Title: Metabolite profiles of Plasmodium falciparum 3D7 trophozoite-infected red blood cells after short exposure to MLN0128 or atovaquone

Trophozoite-stage Plasmodium falciparum 3D7-infected human red blood cells were magnetically purified and exposed for 2.5 hours to ten times the IC50 of either MLN0128 (sapanisertib) or atovaquone, alongside untreated cells. MLN0128 is an ATP-competitive human mTOR inhibitor that also inhibits several parasite kinases. Atovaquone blocks the parasite mitochondrial cytochrome bc1 complex, which the parasite needs to regenerate ubiquinone for dihydroorotate dehydrogenase in de novo pyrimidine synthesis. Polar metabolites were measured by reversed-phase UHPLC-MS in negative ion mode.

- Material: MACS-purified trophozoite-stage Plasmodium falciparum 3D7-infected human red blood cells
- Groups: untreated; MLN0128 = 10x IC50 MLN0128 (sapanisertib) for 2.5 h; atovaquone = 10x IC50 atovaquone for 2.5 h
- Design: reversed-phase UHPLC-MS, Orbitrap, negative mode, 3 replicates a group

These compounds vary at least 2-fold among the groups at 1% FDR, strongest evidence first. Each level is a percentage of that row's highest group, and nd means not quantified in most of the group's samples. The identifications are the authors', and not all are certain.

- Dihydroorotic acid: untreated = 4, MLN0128 = <1, atovaquone = 100
- N-Carbamoylaspartic acid: untreated = 5, MLN0128 = 2, atovaquone = 100
- His-Val-Asp-Asp: untreated = 100, MLN0128 = 6, atovaquone = 74
- Asp-Leu-His: untreated = 100, MLN0128 = 12, atovaquone = 74
- Asp-Leu-Ser: untreated = 100, MLN0128 = 18, atovaquone = 76
- Pro-Glu-Glu: untreated = 100, MLN0128 = 18, atovaquone = 74
- Pro-Thr-Thr: untreated = 100, MLN0128 = 10, atovaquone = 78
- Pro-Glu-Glu-Lys: untreated = 100, MLN0128 = 16, atovaquone = 67
- N-Acetylornithine: untreated = 100, MLN0128 = 22, atovaquone = 73
- UDP: untreated = 67, MLN0128 = 100, atovaquone = 28
- Pro-Glu: untreated = 100, MLN0128 = 25, atovaquone = 86
- Ser-Asp-Leu: untreated = 100, MLN0128 = 11, atovaquone = 87
- Val-Asp: untreated = 100, MLN0128 = 27, atovaquone = 89
- Pro-Val-Asn-Phe: untreated = 100, MLN0128 = 14, atovaquone = 69
- Acetyllysine: untreated = 100, MLN0128 = 16, atovaquone = 70
- Pipecolic acid: untreated = 83, MLN0128 = 24, atovaquone = 100
- Pro-Asp: untreated = 100, MLN0128 = 31, atovaquone = 89
- UTP: untreated = 100, MLN0128 = 71, atovaquone = 30
- dTDP: untreated = 69, MLN0128 = 100, atovaquone = 27
- dTTP: untreated = 100, MLN0128 = 70, atovaquone = 26
- Ser-Asp: untreated = 100, MLN0128 = 33, atovaquone = 73
- Malic acid: untreated = 64, MLN0128 = 30, atovaquone = 100
- Deoxyuridine: untreated = 100, MLN0128 = 20, atovaquone = 91
- CDP: untreated = 60, MLN0128 = 100, atovaquone = 43
- PRPP: untreated = 100, MLN0128 = 43, atovaquone = 37
- Guanosine: untreated = 42, MLN0128 = 23, atovaquone = 100
- N-Acetylglucosamine 1-phosphate or N-Acetylglucosamine 6-phosphate: untreated = 55, MLN0128 = 27, atovaquone = 100
- dCDP: untreated = 52, MLN0128 = 100, atovaquone = 38
- Ribose 5-phosphate: untreated = 83, MLN0128 = 29, atovaquone = 100
- Lysine: untreated = 63, MLN0128 = 38, atovaquone = 100

Dihydroorotate and N-carbamoylaspartate are highest with atovaquone, as expected when dihydroorotate dehydrogenase stalls for lack of oxidised ubiquinone. Short peptides such as Pro-Glu-Glu, Asp-Leu-His and Pro-Glu-Glu-Lys, thought to come from haemoglobin digestion, are lowest with MLN0128, while several nucleoside diphosphates (UDP, CDP, dCDP, dTDP) are highest with it. The extracts contain host red-cell metabolites as well as parasite ones.